Whole-cell proteomes of human foreskin fibroblasts, TE03 embryonic stem cells and 2102Ep embryonal carcinoma cells (1 to 205 of 1235)

Whole-cell extracts of three human cell types were compared by label-free shotgun proteomics: foreskin fibroblasts, TE03 embryonic stem cells, and 2102Ep embryonal carcinoma cells. The carcinoma line comes from a testicular germ cell tumour and serves as a pluripotent reference. The study looked at how RNA-binding proteins are distributed between pluripotent and differentiated cells.

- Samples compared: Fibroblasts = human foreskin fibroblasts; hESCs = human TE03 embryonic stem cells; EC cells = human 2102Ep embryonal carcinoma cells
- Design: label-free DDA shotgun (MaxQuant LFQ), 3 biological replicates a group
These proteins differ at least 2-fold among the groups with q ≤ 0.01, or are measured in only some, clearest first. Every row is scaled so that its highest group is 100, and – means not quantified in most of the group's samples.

| gene | protein id | description | Fibroblasts | hESCs | EC cells |
| --- | --- | --- | --- | --- | --- |
| RCC2 | Q9P258 | Protein RCC2 | <1 | 87 | 100 |
| MSH6 | P52701 | DNA mismatch repair protein Msh6 | <1 | 69 | 100 |
| VIM | P08670 | Vimentin | 100 | <1 | 17 |
| AASS | Q9UDR5 | Alpha-aminoadipic semialdehyde synthase, mitochondrial | <1 | 100 | 9 |
| S100A4 | P26447 | Protein S100-A4 | 100 | <1 | 13 |
| SERPINB9 | P50453 | Serpin B9 | <1 | 100 | <1 |
| SLC2A3/SLC2A14 | P11169 | Solute carrier family 2, facilitated glucose transporter member 3 | <1 | 29 | 100 |
| SNX9 | Q9Y5X1 | Sorting nexin-9 | 100 | <1 | 2 |
| MYO1C | O00159 | Unconventional myosin-Ic | 100 | <1 | 4 |
| LRP1 | Q07954 | Prolow-density lipoprotein receptor-related protein 1 | 100 | <1 | 2 |
| S100A6 | P06703 | Protein S100-A6 | 100 | <1 | 20 |
| ALDH1A1 | P00352 | Aldehyde dehydrogenase 1A1 | 100 | – | <1 |
| KPNA2 | P52292 | Importin subunit alpha-1 | 1 | 100 | 85 |
| CTPS2 | Q9NRF8 | CTP synthase 2 | 2 | 100 | <1 |
| P3H1 | Q32P28 | Prolyl 3-hydroxylase 1 | 100 | <1 | 19 |
| KRT8 | P05787 | Keratin, type II cytoskeletal 8 | 1 | 40 | 100 |
| KRT18 | P05783 | Keratin, type I cytoskeletal 18 | <1 | 37 | 100 |
| PDCD11 | Q14690 | Protein RRP5 homolog | 3 | 100 | 84 |
| SMS | P52788 | Spermine synthase | <1 | 100 | 12 |
| DNAJC13 | O75165 | DnaJ homolog subfamily C member 13 | 100 | <1 | 4 |
| KRT19 | P08727 | Keratin, type I cytoskeletal 19 | <1 | 87 | 100 |
| AHNAK | Q09666 | Neuroblast differentiation-associated protein AHNAK | 100 | <1 | 3 |
| IGF2BP1 | Q9NZI8 | Insulin-like growth factor 2 mRNA-binding protein 1 | 3 | 93 | 100 |
| NIBAN2 | Q96TA1 | Protein Niban 2 | 100 | <1 | 13 |
| PPM1G | O15355 | Protein phosphatase 1G | 3 | 25 | 100 |
| CD59 | P13987 | CD59 glycoprotein | 100 | <1 | 8 |
| AK4 | P27144 | Adenylate kinase 4, mitochondrial | 1 | 7 | 100 |
| ACAA1 | P09110 | 3-ketoacyl-CoA thiolase, peroxisomal | 100 | 2 | 33 |
| NASP | P49321 | Nuclear autoantigenic sperm protein | 3 | 100 | 65 |
| SMARCA5 | O60264 | SWI/SNF-related matrix-associated actin-dependent regulator of chromatin subfamily A member 5 | 3 | 100 | 61 |
| DDX18 | Q9NVP1 | ATP-dependent RNA helicase DDX18 | 4 | 100 | 80 |
| PARP1 | P09874 | Poly [ADP-ribose] polymerase 1 | 3 | 100 | 58 |
| XPO5 | Q9HAV4 | Exportin-5 | 1 | 100 | 42 |
| AKR1C2 | P52895 | Aldo-keto reductase family 1 member C2 | 100 | <1 | 5 |
| FKBP4 | Q02790 | Peptidyl-prolyl cis-trans isomerase FKBP4 | 4 | 21 | 100 |
| TCEA1 | P23193 | Transcription elongation factor A protein 1 | 4 | 92 | 100 |
| DDX21 | Q9NR30 | Nucleolar RNA helicase 2 | 4 | 100 | 61 |
| MCM5 | P33992 | DNA replication licensing factor MCM5 | 2 | 100 | 71 |
| CSRP1 | P21291 | Cysteine and glycine-rich protein 1 | 100 | 2 | 18 |
| UTRN | P46939 | Utrophin | 100 | 4 | 1 |
| SNTB2 | Q13425 | Beta-2-syntrophin | 100 | 1 | 6 |
| LMNA | P02545 | Prelamin-A/C | 100 | 3 | 15 |
| COL1A2 | P08123 | Collagen alpha-2(I) chain | 100 | – | 2 |
| PES1 | O00541 | Pescadillo homolog | 2 | 45 | 100 |
| GBE1 | Q04446 | 1,4-alpha-glucan-branching enzyme | 100 | 3 | 11 |
| PDGFRB | P09619 | Platelet-derived growth factor receptor beta | 100 | – | 2 |
| MCM6 | Q14566 | DNA replication licensing factor MCM6 | 2 | 100 | 73 |
| COL1A1 | P02452 | Collagen alpha-1(I) chain | 100 | – | 2 |
| ASPH | Q12797 | Aspartyl/asparaginyl beta-hydroxylase | 100 | 2 | 5 |
| MYLK | Q15746 | Myosin light chain kinase, smooth muscle | 100 | 1 | 7 |
| PRKAR1A | P10644 | cAMP-dependent protein kinase type I-alpha regulatory subunit | 100 | 5 | 23 |
| FABP3 | P05413 | Fatty acid-binding protein, heart | 100 | 2 | 3 |
| CAT | P04040 | Catalase | 100 | – | 2 |
| ATP2B4 | P23634 | Plasma membrane calcium-transporting ATPase 4 | 100 | 2 | 7 |
| ANXA4 | P09525 | Annexin A4 | 100 | 2 | 10 |
| IFI16 | Q16666 | Gamma-interferon-inducible protein 16 | 100 | 2 | 42 |
| FKBP9 | O95302 | Peptidyl-prolyl cis-trans isomerase FKBP9 | 100 | – | 2 |
| GPX8 | Q8TED1 | Probable glutathione peroxidase 8 | 100 | 9 | 2 |
| EHD3 | Q9NZN3 | EH domain-containing protein 3 | 100 | – | 3 |
| ANXA1 | P04083 | Annexin A1 | 100 | 2 | 26 |
| EMG1 | Q92979 | Ribosomal RNA small subunit methyltransferase NEP1 | 4 | 20 | 100 |
| MCM2 | P49736 | DNA replication licensing factor MCM2 | 2 | 100 | 87 |
| GSN | P06396 | Gelsolin | 100 | 3 | 9 |
| YARS2 | Q9Y2Z4 | Tyrosine--tRNA ligase, mitochondrial | 4 | 13 | 100 |
| CD81 | P60033 | CD81 antigen | 100 | 4 | 10 |
| NPM3 | O75607 | Nucleoplasmin-3 | 5 | 67 | 100 |
| PTGIS | Q16647 | Prostacyclin synthase | 100 | 2 | 1 |
| SDCBP | O00560 | Syntenin-1 | 100 | 5 | 11 |
| FEN1 | P39748 | Flap endonuclease 1 | 2 | 100 | 74 |
| MYOF | Q9NZM1 | Myoferlin | 100 | – | 2 |
| STAT6 | P42226 | Signal transducer and activator of transcription 6 | 100 | – | 3 |
| ACADVL | P49748 | Very long-chain specific acyl-CoA dehydrogenase, mitochondrial | 100 | 3 | 30 |
| PLOD3 | O60568 | Multifunctional procollagen lysine hydroxylase and glycosyltransferase LH3 | 100 | 2 | 2 |
| MCM4 | P33991 | DNA replication licensing factor MCM4 | 3 | 100 | 88 |
| SUN2 | Q9UH99 | SUN domain-containing protein 2 | 100 | – | 3 |
| ANXA2/ANXA2P2 | P07355 | Annexin A2 | 100 | 4 | 17 |
| LGALS1 | P09382 | Galectin-1 | 100 | 4 | 15 |
| MTREX | P42285 | Exosome RNA helicase MTR4 | 4 | 68 | 100 |
| ITGAV | P06756 | Integrin alpha-V | 100 | 8 | 2 |
| NPC1 | O15118 | NPC intracellular cholesterol transporter 1 | 100 | 2 | 21 |
| HSPA2 | P54652 | Heat shock-related 70 kDa protein 2 | – | 100 | 2 |
| ECE1 | P42892 | Endothelin-converting enzyme 1 | 100 | – | 3 |
| LPP | Q93052 | Lipoma-preferred partner | 100 | 36 | 3 |
| HEATR1 | Q9H583 | HEAT repeat-containing protein 1 | 6 | 77 | 100 |
| SRP14 | P37108 | Signal recognition particle 14 kDa protein | 5 | 100 | 27 |
| FDXR | P22570 | NADPH:adrenodoxin oxidoreductase, mitochondrial | 100 | 3 | 50 |
| CTSK | P43235 | Cathepsin K | 100 | – | 3 |
| GNS | P15586 | N-acetylglucosamine-6-sulfatase | 100 | 6 | 50 |
| TIGAR | Q9NQ88 | Fructose-2,6-bisphosphatase TIGAR | 10 | 5 | 100 |
| PITRM1 | Q5JRX3 | Presequence protease, mitochondrial | 100 | 6 | 11 |
| SMARCA4 | P51532 | SWI/SNF-related matrix-associated actin-dependent regulator of chromatin subfamily A member 4 | 5 | 100 | 61 |
| ACOT1/ACOT2 | Q86TX2 | Acyl-coenzyme A thioesterase 1 | 100 | 4 | – |
| MCM3 | P25205 | DNA replication licensing factor MCM3 | 5 | 100 | 82 |
| SOD2 | P04179 | Superoxide dismutase [Mn], mitochondrial | 100 | 3 | 31 |
| CPQ | Q9Y646 | Carboxypeptidase Q | 5 | – | 100 |
| DCXR | Q7Z4W1 | L-xylulose reductase | 7 | 100 | 23 |
| HSPB6 | O14558 | Heat shock protein beta-6 | 100 | – | 6 |
| NIP7 | Q9Y221 | 60S ribosome subunit biogenesis protein NIP7 homolog | 3 | 16 | 100 |
| POLR2A | P24928 | DNA-directed RNA polymerase II subunit RPB1 | 6 | 83 | 100 |
| AK1 | P00568 | Adenylate kinase isoenzyme 1 | 100 | 5 | 30 |
| ADD3 | Q9UEY8 | Gamma-adducin | 100 | 14 | 2 |
| PLBD1 | Q6P4A8 | Phospholipase B-like 1 | – | 4 | 100 |
| GNG12 | Q9UBI6 | Guanine nucleotide-binding protein G(I)/G(S)/G(O) subunit gamma-12 | 100 | 7 | – |
| NUDCD1 | Q96RS6 | NudC domain-containing protein 1 | 5 | 100 | 51 |
| FLNB | O75369 | Filamin-B | 7 | 100 | 62 |
| KDM1A | O60341 | Lysine-specific histone demethylase 1A | 6 | 100 | 44 |
| PLEC | Q15149 | Plectin | 100 | 6 | 14 |
| CMAS | Q8NFW8 | N-acylneuraminate cytidylyltransferase | 3 | 65 | 100 |
| BLMH | Q13867 | Bleomycin hydrolase | 6 | 91 | 100 |
| RNH1 | P13489 | Ribonuclease inhibitor | 100 | 8 | 21 |
| GTF2I | P78347 | General transcription factor II-I | 7 | 100 | 42 |
| CAMK2D | Q13557 | Calcium/calmodulin-dependent protein kinase type II subunit delta | 100 | – | 3 |
| ABHD14B | Q96IU4 | Putative protein-lysine deacylase ABHD14B | 100 | 5 | 27 |
| INF2 | Q27J81 | Inverted formin-2 | 100 | 15 | 7 |
| RPA1 | P27694 | Replication protein A 70 kDa DNA-binding subunit | 6 | 62 | 100 |
| PTK7 | Q13308 | Inactive tyrosine-protein kinase 7 | 100 | 10 | 3 |
| CPSF1 | Q10570 | Cleavage and polyadenylation specificity factor subunit 1 | 7 | 100 | 44 |
| TUBB6 | Q9BUF5 | Tubulin beta-6 chain | 100 | 10 | 27 |
| STAG2 | Q8N3U4 | Cohesin subunit SA-2 | 5 | 100 | 70 |
| AGL | P35573 | Glycogen debranching enzyme | 5 | 72 | 100 |
| NNMT | P40261 | Nicotinamide N-methyltransferase | 100 | – | 3 |
| CKB | P12277 | Creatine kinase B-type | 10 | 100 | 8 |
| MT1F | P04733 | Metallothionein-1F | 6 | 11 | 100 |
| CD151 | P48509 | CD151 antigen | 100 | 4 | 8 |
| CBS | P35520 | Cystathionine beta-synthase | 4 | 100 | 65 |
| CHD4 | Q14839 | Chromodomain-helicase-DNA-binding protein 4 | 9 | 97 | 100 |
| SMARCC1 | Q92922 | SWI/SNF complex subunit SMARCC1 | 9 | 100 | 41 |
| PDS5A | Q29RF7 | Sister chromatid cohesion protein PDS5 homolog A | 8 | 100 | 74 |
| HSPB1 | P04792 | Heat shock protein beta-1 | 100 | 13 | 35 |
| ARL6IP5 | O75915 | PRA1 family protein 3 | 100 | 14 | 10 |
| THY1 | P04216 | Thy-1 membrane glycoprotein | 100 | 8 | 9 |
| PSAT1 | Q9Y617 | Phosphoserine aminotransferase | 8 | 81 | 100 |
| PDIA5 | Q14554 | Protein disulfide-isomerase A5 | 100 | 13 | 4 |
| MCM7 | P33993 | DNA replication licensing factor MCM7 | 6 | 100 | 79 |
| CTSB | P07858 | Cathepsin B | 100 | 6 | 36 |
| S100A10 | P60903 | Protein S100-A10 | 100 | 5 | 12 |
| KCTD12 | Q96CX2 | BTB/POZ domain-containing protein KCTD12 | 100 | – | 4 |
| GDF3 | Q9NR23 | Growth/differentiation factor 3 | – | 3 | 100 |
| MAP1A | P78559 | Microtubule-associated protein 1A | 100 | – | 4 |
| DDX27 | Q96GQ7 | Probable ATP-dependent RNA helicase DDX27 | 7 | 22 | 100 |
| BAG2 | O95816 | BAG family molecular chaperone regulator 2 | 100 | 7 | 20 |
| PARP4 | Q9UKK3 | Protein mono-ADP-ribosyltransferase PARP4 | 100 | 13 | 6 |
| FN1 | P02751 | Fibronectin | 100 | – | 8 |
| FAP | Q12884 | Prolyl endopeptidase FAP | 100 | – | 4 |
| SEC22B | O75396 | Vesicle-trafficking protein SEC22b | 100 | 9 | 24 |
| SH3BGRL3 | Q9H299 | SH3 domain-binding glutamic acid-rich-like protein 3 | 100 | 9 | 21 |
| ALCAM | Q13740 | CD166 antigen | 100 | 9 | – |
| EEA1 | Q15075 | Early endosome antigen 1 | 100 | 9 | 21 |
| SQSTM1 | Q13501 | Sequestosome-1 | 100 | 5 | 35 |
| ANXA11 | P50995 | Annexin A11 | 100 | 16 | 10 |
| FLNC | Q14315 | Filamin-C | 100 | 5 | 46 |
| P3H3 | Q8IVL6 | Prolyl 3-hydroxylase 3 | 100 | 7 | 9 |
| TWF1 | Q12792 | Twinfilin-1 | 100 | 7 | 32 |
| RRP12 | Q5JTH9 | RRP12-like protein | 7 | 80 | 100 |
| ANXA6 | P08133 | Annexin A6 | 100 | 12 | 43 |
| PLIN2 | Q99541 | Perilipin-2 | 3 | 100 | 9 |
| MAPK3 | P27361 | Mitogen-activated protein kinase 3 | 100 | 4 | 9 |
| HK2 | P52789 | Hexokinase-2 | 7 | 100 | 45 |
| WDR12 | Q9GZL7 | Ribosome biogenesis protein WDR12 | 9 | 100 | 86 |
| CAST | P20810 | Calpastatin | 100 | 7 | 6 |
| FHL1 | Q13642 | Four and a half LIM domains protein 1 | 100 | 22 | 9 |
| CTSC | P53634 | Dipeptidyl peptidase 1 | 9 | 100 | 29 |
| B2M | P61769 | Beta-2-microglobulin | 100 | 11 | 3 |
| WDFY1 | Q8IWB7 | WD repeat and FYVE domain-containing protein 1 | 15 | 100 | 6 |
| PLOD1 | Q02809 | Procollagen-lysine,2-oxoglutarate 5-dioxygenase 1 | 100 | 6 | 38 |
| LSS | P48449 | Lanosterol synthase | 100 | 4 | 11 |
| ALAD | P13716 | Delta-aminolevulinic acid dehydratase | 100 | 10 | 24 |
| LAMP1 | P11279 | Lysosome-associated membrane glycoprotein 1 | 100 | 9 | 28 |
| PSMD5 | Q16401 | 26S proteasome non-ATPase regulatory subunit 5 | 100 | 15 | 4 |
| LGALS3 | P17931 | Galectin-3 | 100 | – | 7 |
| MME | P08473 | Neprilysin | 100 | – | 5 |
| PDLIM1 | O00151 | PDZ and LIM domain protein 1 | 7 | 100 | 22 |
| SQOR | Q9Y6N5 | Sulfide:quinone oxidoreductase, mitochondrial | 100 | – | 5 |
| NSUN2 | Q08J23 | RNA cytosine C(5)-methyltransferase NSUN2 | 8 | 95 | 100 |
| CKAP4 | Q07065 | Cytoskeleton-associated protein 4 | 100 | 10 | 21 |
| NCKAP1 | Q9Y2A7 | Nck-associated protein 1 | 100 | 12 | 38 |
| SUPT6H | Q7KZ85 | Transcription elongation factor SPT6 | 9 | 46 | 100 |
| CAV2 | P51636 | Caveolin-2 | 100 | – | 7 |
| TSPO | P30536 | Translocator protein | 100 | – | 7 |
| TCOF1 | Q13428 | Treacle protein | 6 | 38 | 100 |
| SFXN3 | Q9BWM7 | Sideroflexin-3 | 100 | 7 | 11 |
| CD63 | P08962 | CD63 antigen | 100 | – | 9 |
| FAM136A | Q96C01 | Protein FAM136A | 9 | 62 | 100 |
| GLTP | Q9NZD2 | Glycolipid transfer protein | 100 | 10 | 43 |
| STK26 | Q9P289 | Serine/threonine-protein kinase 26 | 11 | 100 | 34 |
| MVD | P53602 | Diphosphomevalonate decarboxylase | 100 | 7 | – |
| MVP | Q14764 | Major vault protein | 100 | – | 8 |
| S100A11 | P31949 | Protein S100-A11 | 100 | 13 | 38 |
| MT1X/MT2A/MT1G | P80297 | Metallothionein-1X | 39 | 11 | 100 |
| SEPHS1 | P49903 | Selenide, water dikinase 1 | 16 | 100 | 61 |
| CBR3 | O75828 | Carbonyl reductase [NADPH] 3 | 100 | 13 | 10 |
| ATL3 | F5H6I7 | Atlastin GTPase 3 | 100 | 10 | 13 |
| OXCT1 | P55809 | Succinyl-CoA:3-ketoacid coenzyme A transferase 1, mitochondrial | 100 | – | 13 |
| SIN3A | Q96ST3 | Paired amphipathic helix protein Sin3a | 9 | 100 | 62 |
| CTSA | P10619 | Lysosomal protective protein | 100 | 13 | 45 |
| SAFB | Q15424 | Scaffold attachment factor B1 | 11 | 81 | 100 |
| EHD2 | Q9NZN4 | EH domain-containing protein 2 | 100 | – | 8 |
| RFC3 | P40938 | Replication factor C subunit 3 | 7 | 100 | 28 |
| H6PD | O95479 | GDH/6PGL endoplasmic bifunctional protein | 100 | – | 7 |
| CAVIN3 | Q969G5 | Caveolae-associated protein 3 | 100 | – | 5 |
| NQO1 | P15559 | NAD(P)H dehydrogenase [quinone] 1 | 100 | – | 9 |
| G6PD | P11413 | Glucose-6-phosphate 1-dehydrogenase | 100 | 17 | 41 |
| MYL9 | P24844 | Myosin regulatory light polypeptide 9 | 100 | 8 | 7 |
| PTGS1 | P23219 | Prostaglandin G/H synthase 1 | 100 | – | 6 |
| FAHD1 | Q6P587 | Oxaloacetate tautomerase FAHD1, mitochondrial | 100 | 11 | 30 |

Mesenchymal proteins such as vimentin, S100A4, S100A6, AHNAK and LRP1 are highest in fibroblasts and far lower in both pluripotent lines. Keratins 8, 18 and 19 and the RNA-binding protein IGF2BP1 are highest in the carcinoma cells, also clearly present in the stem cells, but barely present in fibroblasts, and ALDH1A1 was not detected in the stem cells. Nuclear, DNA-repair and RNA-processing proteins such as MSH6, KPNA2, DDX18 and PDCD11 sit low in fibroblasts, consistent with the pluripotent lines being fast-dividing and rich in nuclear machinery.